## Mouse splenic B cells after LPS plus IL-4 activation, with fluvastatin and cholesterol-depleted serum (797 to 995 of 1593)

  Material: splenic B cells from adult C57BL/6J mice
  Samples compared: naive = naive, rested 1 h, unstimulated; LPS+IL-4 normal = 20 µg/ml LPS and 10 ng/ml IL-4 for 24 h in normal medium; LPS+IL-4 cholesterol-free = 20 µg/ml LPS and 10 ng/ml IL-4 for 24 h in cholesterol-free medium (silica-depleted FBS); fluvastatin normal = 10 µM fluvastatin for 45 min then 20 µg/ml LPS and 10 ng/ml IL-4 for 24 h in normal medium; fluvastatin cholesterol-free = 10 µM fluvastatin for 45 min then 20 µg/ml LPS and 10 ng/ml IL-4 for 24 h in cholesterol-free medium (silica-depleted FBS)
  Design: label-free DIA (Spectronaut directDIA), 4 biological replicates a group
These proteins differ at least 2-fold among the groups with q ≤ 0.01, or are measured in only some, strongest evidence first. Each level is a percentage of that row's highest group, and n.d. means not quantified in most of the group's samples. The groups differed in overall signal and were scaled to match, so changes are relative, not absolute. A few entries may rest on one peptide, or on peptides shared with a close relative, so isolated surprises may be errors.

| symbol | description | naive | LPS+IL-4 normal | LPS+IL-4 cholesterol-free | fluvastatin normal | fluvastatin cholesterol-free |
| --- | --- | --- | --- | --- | --- | --- |
| Aldh1b1 | Aldehyde dehydrogenase X, mitochondrial | 100 | 45 | 44 | 52 | 62 |
| Tcf3 | Transcription factor E2-alpha | 100 | 87 | 80 | 69 | 28 |
| Imp4 | U3 small nucleolar ribonucleoprotein protein IMP4 | 44 | 79 | 92 | 81 | 100 |
| Cbx3 | Chromobox protein homolog 3 | 100 | 50 | 50 | 52 | 61 |
| DSCC1 | Sister chromatid cohesion protein DCC1 | 28 | 97 | 100 | 45 | 32 |
| Hdac9 | Histone deacetylase 9 | 27 | 78 | 100 | 94 | 65 |
| Kif22 | Kinesin-like protein KIF22 | n.d. | 100 | 96 | 58 | 23 |
| Tgs1 | Trimethylguanosine synthase | 40 | 97 | 100 | 89 | 76 |
| Ubl4a | Ubiquitin-like protein 4A | 28 | 100 | 63 | 55 | 64 |
| Tnfrsf8 | Tumor necrosis factor receptor superfamily member 8 | n.d. | 76 | 100 | n.d. | 23 |
| Rps6 | Small ribosomal subunit protein eS6 | 48 | 98 | 100 | 84 | 82 |
| Ubap2l | Ubiquitin-associated protein 2-like | 45 | 96 | 100 | 96 | 96 |
| Elf1 | ETS-related transcription factor Elf-1 | 100 | 51 | 46 | 56 | 55 |
| Mical1 | [F-actin]-monooxygenase MICAL1 | 100 | 60 | 48 | 72 | 59 |
| Eif3g | Eukaryotic translation initiation factor 3 subunit G | 43 | 100 | 100 | 90 | 85 |
| Tyms | Thymidylate synthase | n.d. | 100 | 97 | 62 | 33 |
| Vcl | Vinculin | 100 | 44 | 41 | 53 | 50 |
| Fcho1 | F-BAR domain only protein 1 | 100 | 84 | 70 | 74 | 44 |
| G3bp2 | Ras GTPase-activating protein-binding protein 2 | 37 | 100 | 99 | 93 | 79 |
| Sp100 | Nuclear autoantigen Sp-100 | 100 | 45 | 39 | 48 | 45 |
| Ethe1 | Persulfide dioxygenase ETHE1, mitochondrial | 100 | 55 | 50 | 54 | 57 |
| Eef1b | Elongation factor 1-beta | 40 | 100 | 92 | 78 | 87 |
| Pgap1 | GPI inositol-deacylase | 100 | 40 | 39 | 53 | 63 |
| Coro7 | Coronin-7 | 100 | 60 | 51 | 63 | 50 |
| Rps23 | Small ribosomal subunit protein uS12 | 42 | 85 | 95 | 86 | 100 |
| Ipo11 | Importin-11 | 39 | 100 | 99 | 76 | 62 |
| Evl | Ena/VASP-like protein | 100 | 59 | 50 | 61 | 56 |
| Cep55 | Centrosomal protein of 55 kDa | n.d. | 97 | 100 | 46 | 35 |
| Rps4x | Small ribosomal subunit protein eS4 | 48 | 96 | 100 | 89 | 91 |
| Ncapd3 | Condensin-2 complex subunit D3 | 26 | 83 | 100 | 63 | 48 |
| Sdad1 | Protein SDA1 homolog | 44 | 85 | 98 | 81 | 100 |
| Timp3 | Metalloproteinase inhibitor 3 | 100 | n.d. | n.d. | n.d. | 16 |
| Mvb12a | Multivesicular body subunit 12A | 38 | 100 | 99 | 82 | 75 |
| Alkbh8 | tRNA (carboxymethyluridine(34)-5-O)-methyltransferase ALKBH8 | 27 | 90 | 100 | 93 | 51 |
| Traf5 | TNF receptor-associated factor 5 | 100 | 34 | 31 | 43 | 15 |
| B4galt1 | Beta-1,4-galactosyltransferase 1 | 46 | 96 | 99 | 100 | 94 |
| Cbx8 | Chromobox protein homolog 8 | 100 | n.d. | n.d. | n.d. | 26 |
| Grn | Progranulin | n.d. | 95 | 99 | 47 | 100 |
| Ccdc86 | Coiled-coil domain-containing protein 86 | 48 | 90 | 100 | 79 | 95 |
| Faah | Fatty-acid amide hydrolase 1 | 100 | 24 | 37 | 37 | 41 |
| Cpox | Oxygen-dependent coproporphyrinogen-III oxidase, mitochondrial | 44 | 93 | 92 | 78 | 100 |
| Plec | Plectin | 100 | 52 | 49 | 97 | 77 |
| Hsd17b12 | Very-long-chain 3-oxoacyl-CoA reductase | 46 | 54 | 60 | 65 | 100 |
| Serinc3 | Serine incorporator 3 | 41 | 44 | 44 | 66 | 100 |
| B3GNT2 | N-acetyllactosaminide beta-1,3-N-acetylglucosaminyltransferase 2 | 36 | 79 | 94 | 100 | 98 |
| Rpl18 | Large ribosomal subunit protein eL18 | 46 | 97 | 100 | 88 | 94 |
| Ythdf2 | YTH domain-containing family protein 2 | 45 | 100 | 96 | 90 | 94 |
| Myof | Myoferlin | 100 | 42 | 35 | 42 | 39 |
| Ptar1 | A0A494B9Protein prenyltransferase alpha subunit repeat containing 1 | 35 | 87 | 100 | 89 | 63 |
| Polr1f | DNA-directed RNA polymerase I subunit RPA43 | 50 | 83 | 100 | 79 | 100 |
| Rpa3 | Replication protein A 14 kDa subunit | 42 | 100 | 66 | 39 | 24 |
| Taf1c | TATA box-binding protein-associated factor RNA polymerase I subunit C | 32 | 72 | 90 | 67 | 100 |
| Cdkn2aip | CDKN2A-interacting protein | 100 | 46 | 48 | 55 | 63 |
| Ly75 | Lymphocyte antigen 75 | 37 | 57 | 79 | 75 | 100 |
| Gid8 | Glucose-induced degradation protein 8 homolog | 85 | 100 | 30 | 33 | 39 |
| Nubp1 | Cytosolic Fe-S cluster assembly factor NUBP1 | 45 | 100 | 85 | 86 | 69 |
| Rpl13 | Large ribosomal subunit protein eL13 | 45 | 100 | 98 | 89 | 89 |
| Anxa5 | Annexin A5 | 100 | 48 | 43 | 57 | 53 |
| Rps18 | Small ribosomal subunit protein uS13 | 43 | 100 | 98 | 90 | 87 |
| Gspt2 | Eukaryotic peptide chain release factor GTP-binding subunit ERF3B | 47 | 97 | 100 | 95 | 90 |
| Pinx1 | PIN2/TERF1-interacting telomerase inhibitor 1 | 43 | 90 | 97 | 88 | 100 |
| Fmo5 | Flavin-containing monooxygenase 5 | 100 | 32 | 23 | 36 | 48 |
| Efl1 | Elongation factor-like GTPase 1 | 44 | 93 | 100 | 84 | 71 |
| Wee1 | Wee1-like protein kinase | n.d. | 100 | 99 | 29 | 27 |
| Ppp1r21 | Protein phosphatase 1 regulatory subunit 21 | 100 | 67 | 66 | 80 | 39 |
| Zmynd11 | Zinc finger MYND domain-containing protein 11 | 100 | 31 | 33 | 32 | 38 |
| Rps21 | Small ribosomal subunit protein eS21 | 44 | 100 | 90 | 80 | 61 |
| Cyb561a3 | Lysosomal membrane ascorbate-dependent ferrireductase CYB561A3 | 100 | 45 | 38 | 52 | 46 |
| Arhgef1 | Rho guanine nucleotide exchange factor 1 | 100 | 56 | 49 | 69 | 64 |
| Isyna1 | Inositol-3-phosphate synthase 1 | 44 | 100 | 91 | 82 | 68 |
| Tti2 | TELO2-interacting protein 2 | 32 | 100 | 93 | 99 | 62 |
| Cmss1 | Protein CMSS1 | 40 | 78 | 91 | 77 | 100 |
| Rif1 | Telomere-associated protein RIF1 | 37 | 87 | 100 | 73 | 72 |
| Blvrb | Flavin reductase (NADPH) | 100 | 50 | 44 | 56 | 49 |
| Ice2 | Little elongation complex subunit 2 | 27 | 100 | 95 | 73 | 42 |
| Mef2b | Myocyte-specific enhancer factor 2B | n.d. | 100 | 96 | 21 | 47 |
| Ube2l6 | Ubiquitin/ISG15-conjugating enzyme E2 L6 | 23 | 100 | 74 | 76 | 38 |
| Dynlrb1 | Dynein light chain roadblock-type 1 | 34 | 100 | 67 | 64 | 45 |
| Ivd | Isovaleryl-CoA dehydrogenase, mitochondrial | 100 | 46 | 43 | 52 | 64 |
| Snx29 | Sorting nexin-29 | 39 | 100 | 76 | 97 | 66 |
| Naa10 | N-alpha-acetyltransferase 10 | 42 | 100 | 96 | 76 | 70 |
| Rrp7a | Ribosomal RNA-processing protein 7 homolog A | 40 | 76 | 91 | 76 | 100 |
| Tprn | Taperin | 34 | 78 | 87 | 62 | 100 |
| Oxr1 | Oxidation resistance protein 1 | 100 | 40 | 43 | 48 | 31 |
| Iap | IgE-binding protein | 20 | 49 | 69 | 79 | 100 |
| Rrm1 | Ribonucleoside-diphosphate reductase large subunit | 28 | 100 | 94 | 62 | 48 |
| Mcm3 | DNA replication licensing factor MCM3 | 36 | 97 | 100 | 69 | 59 |
| Rfx5 | DNA-binding protein Rfx5 | 100 | 49 | 44 | 49 | 49 |
| Hsd17b11 | Estradiol 17-beta-dehydrogenase 11 | 100 | 45 | 43 | 54 | 64 |
| Gpn3 | GPN-loop GTPase 3 | 30 | 99 | 100 | 76 | 60 |
| Capn2 | Calpain-2 catalytic subunit | 100 | 56 | 47 | 66 | 50 |
| Bphl | Serine hydrolase BPHL | 100 | 44 | 46 | 45 | 51 |
| Acot2 | Acyl-coenzyme A thioesterase 2, mitochondrial | 100 | 48 | 48 | 56 | 71 |
| Kpna6 | Importin subunit alpha-7 | 43 | 92 | 100 | 89 | 81 |
| Dhdh | Trans-1,2-dihydrobenzene-1,2-diol dehydrogenase | 100 | 59 | 22 | 19 | 27 |
| Card11 | Caspase recruitment domain-containing protein 11 | 100 | 73 | 57 | 69 | 49 |
| Gns | N-acetylglucosamine-6-sulfatase | 100 | 57 | 57 | 45 | 52 |
| Rabac1 | Prenylated Rab acceptor protein 1 | 26 | 29 | 25 | 51 | 100 |
| Dhx58 | ATP-dependent RNA helicase DHX58 | 61 | 100 | 84 | 55 | 40 |
| Pls1 | Plastin-1 | 100 | n.d. | 25 | 18 | 21 |
| Herpud1 | Homocysteine-responsive endoplasmic reticulum-resident ubiquitin-like domain member 1 protein | 28 | 100 | 85 | 78 | 65 |
| Erg28 | Ergosterol biosynthetic protein 28 homolog | 40 | 41 | 56 | 63 | 100 |
| H1-1 | Histone H1.1 | 100 | 42 | 41 | 47 | 64 |
| Tnrc6a | Trinucleotide repeat-containing gene 6A protein | 18 | 86 | 100 | 73 | 75 |
| Rpl15 | Large ribosomal subunit protein eL15 | 45 | 100 | 98 | 86 | 91 |
| Gbp2 | Guanylate-binding protein 2 | 23 | 42 | 51 | 100 | 87 |
| Diablo | Diablo IAP-binding mitochondrial protein | 100 | 68 | 34 | 32 | 51 |
| Dph2 | 2-(3-amino-3-carboxypropyl)histidine synthase subunit 2 | 42 | 100 | 100 | 88 | 83 |
| Nosip | Nitric oxide synthase-interacting protein | 24 | 99 | 56 | 100 | 60 |
| Clspn | Claspin | n.d. | 100 | 84 | 50 | 23 |
| Pgm2l1 | Glucose 1,6-bisphosphate synthase | 100 | 71 | 57 | 79 | 44 |
| Rnf25 | E3 ubiquitin-protein ligase RNF25 | 50 | 100 | 91 | 82 | 41 |
| Adcy7 | Adenylate cyclase type 7 | 100 | 45 | 27 | 55 | 50 |
| Dicer1 | Endoribonuclease Dicer | 36 | 100 | 90 | 94 | 55 |
| Elp4 | Elongator complex protein 4 | 45 | 100 | 98 | 87 | 68 |
| Engase | Cytosolic endo-beta-N-acetylglucosaminidase | 100 | 66 | 56 | 58 | 49 |
| Gbp6 | Guanylate-binding protein 6 | 100 | 53 | 50 | 57 | 42 |
| Tent2 | Poly(A) RNA polymerase GLD2 | 28 | 97 | 100 | 79 | 94 |
| Abr | Active breakpoint cluster region-related protein | 100 | 51 | 25 | 38 | 49 |
| Bnip3l | BCL2/adenovirus E1B 19 kDa protein-interacting protein 3-like | 100 | 31 | 34 | 32 | 66 |
| Macroh2a1 | Core histone macro-H2A.1 | 100 | 47 | 48 | 56 | 78 |
| Eif3m | Eukaryotic translation initiation factor 3 subunit M | 42 | 100 | 99 | 89 | 75 |
| Ipo8 | Importin-8 | 46 | 100 | 88 | 96 | 80 |
| Uqcc1 | Ubiquinol-cytochrome c reductase complex assembly factor 1 | 33 | 71 | 80 | 66 | 100 |
| Cutc | Copper homeostasis protein cutC homolog | 100 | 47 | 47 | 51 | 42 |
| Hmga1 | High mobility group protein HMG-I/HMG-Y | 100 | 46 | 47 | 50 | 66 |
| Atr | Serine/threonine-protein kinase ATR | 34 | 100 | 90 | 76 | 41 |
| Cuedc2 | CUE domain-containing protein 2 | 44 | 100 | 90 | 77 | 29 |
| Traf3ip3 | TRAF3-interacting JNK-activating modulator | 100 | 50 | 50 | 61 | 63 |
| Apip | Methylthioribulose-1-phosphate dehydratase | 100 | 61 | 60 | 61 | 50 |
| Ddx20 | Probable ATP-dependent RNA helicase DDX20 | 41 | 92 | 100 | 79 | 62 |
| Tspan13 | Tetraspanin-13 | 100 | 51 | 36 | 55 | 40 |
| Ormdl2 | ORM1-like protein 2 | 32 | 68 | 76 | 80 | 100 |
| Plk1 | Serine/threonine-protein kinase PLK1 | n.d. | 100 | 90 | 23 | n.d. |
| Rad51c | DNA repair protein RAD51 homolog 3 | 16 | 100 | 85 | n.d. | 27 |
| Q922C1 | Uncharacterized protein C19orf44 homolog | 27 | 100 | 66 | 49 | n.d. |
| Slc38a1 | Sodium-coupled neutral amino acid symporter 1 | 42 | 75 | 83 | 76 | 100 |
| Vwa8 | von Willebrand factor A domain-containing protein 8 | 100 | 43 | 45 | 50 | 65 |
| Plac8 | Placenta-specific gene 8 protein | 100 | 50 | 46 | 43 | 55 |
| Hdac7 | Histone deacetylase 7 | 100 | 39 | 31 | 43 | 24 |
| Runx1 | Runt-related transcription factor 1 | 100 | 44 | 45 | 54 | 51 |
| Sigirr | Single Ig IL-1-related receptor | 100 | 41 | 28 | 63 | 55 |
| Glb1 | Beta-galactosidase | 100 | 39 | 48 | 44 | 39 |
| N4bp1 | NEDD4-binding protein 1 | 36 | 100 | 86 | 77 | 47 |
| Ncapg | E9Non-SMC condensin I complex, subunit G | 39 | 100 | 74 | 67 | 37 |
| Arid4a | AT-rich interactive domain-containing protein 4A | 100 | 50 | 44 | 50 | 43 |
| Ghitm | Growth hormone-inducible transmembrane protein | 40 | 52 | 59 | 67 | 100 |
| Slx9 | Ribosome biogenesis protein SLX9 homolog | 44 | 95 | 100 | 89 | 99 |
| Cirbp | Cold-inducible RNA-binding protein | 100 | 47 | 46 | 53 | 59 |
| Otud6b | Deubiquitinase OTUD6B | 47 | 95 | 100 | 95 | 98 |
| Rps14 | Small ribosomal subunit protein uS11 | 48 | 95 | 100 | 85 | 86 |
| Lin7c | Protein lin-7 homolog C | 41 | 69 | 85 | 72 | 100 |
| Tax1bp1 | Tax1-binding protein 1 homolog | 42 | 69 | 56 | 100 | 89 |
| Rpl4 | Large ribosomal subunit protein uL4 | 48 | 96 | 100 | 88 | 85 |
| Rnf213 | E3 ubiquitin-protein ligase RNF213 | 65 | 100 | 87 | 60 | 45 |
| Bcl7a | B-cell CLL/lymphoma 7 protein family member A | 100 | 41 | 46 | 38 | 41 |
| Mdh1 | Malate dehydrogenase, cytoplasmic | 100 | 53 | 48 | 57 | 56 |
| Eif2ak2 | Interferon-induced, double-stranded RNA-activated protein kinase | 47 | 100 | 92 | 65 | 39 |
| Lsm11 | U7 snRNA-associated Sm-like protein LSm11 | 34 | 100 | 98 | 82 | 88 |
| Espl1 | Separin | n.d. | 99 | 100 | 32 | n.d. |
| Itpkc | Inositol-trisphosphate 3-kinase C | 28 | 73 | 100 | 79 | 90 |
| Tlr7 | Toll-like receptor 7 | n.d. | 93 | 100 | 35 | 19 |
| Mrpl50 | Large ribosomal subunit protein mL50 | 25 | 100 | 70 | 59 | 57 |
| Ascc3 | Activating signal cointegrator 1 complex subunit 3 | 42 | 98 | 100 | 92 | 77 |
| Lgals1 | Galectin-1 | 100 | 64 | 46 | 71 | 42 |
| Rhoh | Rho-related GTP-binding protein RhoH | 100 | 56 | 55 | 23 | n.d. |
| Lrrc8c | Volume-regulated anion channel subunit LRRC8C | 74 | 39 | 40 | 100 | 85 |
| Tk2 | Thymidine kinase 2, mitochondrial | 100 | 24 | 24 | 27 | 28 |
| Cetn3 | Centrin-3 | 46 | 100 | 98 | 93 | 72 |
| Lactb | Serine beta-lactamase-like protein LACTB, mitochondrial | 100 | 51 | 49 | 59 | 67 |
| Dnaja4 | DnaJ homolog subfamily A member 4 | 42 | 78 | 100 | 78 | 83 |
| Coro2a | Coronin-2A | 49 | 76 | 89 | 94 | 100 |
| Rcsd1 | CapZ-interacting protein | 100 | 58 | 51 | 62 | 47 |
| Ppid | Peptidyl-prolyl cis-trans isomerase D | 48 | 94 | 100 | 81 | 73 |
| Dcun1d5 | DCN1-like protein 5 | 46 | 90 | 100 | 74 | 78 |
| Fam162a | Protein FAM162A | 44 | 70 | 84 | 69 | 100 |
| Itgb6 | Integrin beta-6 | 40 | 89 | 100 | 91 | 94 |
| Hdlbp | Vigilin | 43 | 95 | 100 | 98 | 85 |
| Atxn7l2 | B7Ataxin 7-like 2 | n.d. | 100 | 85 | n.d. | 23 |
| Eef1a2 | Elongation factor 1-alpha 2 | 30 | 58 | 62 | 71 | 100 |
| Gmfg | Glia maturation factor gamma | 100 | 51 | 43 | 55 | 50 |
| Mettl1 | tRNA (guanine-N(7)-)-methyltransferase | 46 | 85 | 100 | 85 | 86 |
| Ctsa | Lysosomal protective protein | 100 | 45 | 41 | 42 | 72 |
| Chd2 | Chromodomain-helicase-DNA-binding protein 2 | 100 | 48 | 53 | 51 | 58 |
| Sec24a | Protein transport protein Sec24A | 40 | 88 | 100 | 92 | 84 |
| Timmdc1 | Complex I assembly factor TIMMDC1, mitochondrial | 39 | 72 | 88 | 70 | 100 |
| Rps15a | Small ribosomal subunit protein uS8 | 48 | 96 | 94 | 91 | 100 |
| Cobll1 | Cordon-bleu protein-like 1 | 100 | 48 | 46 | 54 | 44 |
| Spi1 | Transcription factor PU.1 | 100 | 48 | 40 | 59 | 66 |
| Pa2g4 | Proliferation-associated protein 2G4 | 46 | 100 | 100 | 92 | 100 |
| C3 | Complement C3 | 100 | 28 | 28 | 18 | 18 |
| Eif3j1 | Eukaryotic translation initiation factor 3 subunit J-A | 42 | 96 | 100 | 91 | 83 |
| Lyrm7 | Complex III assembly factor LYRM7 | 34 | 77 | 100 | 81 | 90 |
| Unc13d | Protein unc-13 homolog D | 100 | 65 | 53 | 76 | 44 |
| Cenpk | Centromere protein K | n.d. | 71 | 100 | 20 | n.d. |
| Mthfs | 5-formyltetrahydrofolate cyclo-ligase | 100 | 48 | 48 | 55 | 64 |
| Chaf1a | Chromatin assembly factor 1 subunit A | n.d. | 91 | 100 | 58 | 32 |
| Fbxo42 | F-box only protein 42 | 22 | 100 | 88 | 74 | 72 |
| Cpt1a | Carnitine O-palmitoyltransferase 1, liver isoform | 100 | 43 | 40 | 53 | 61 |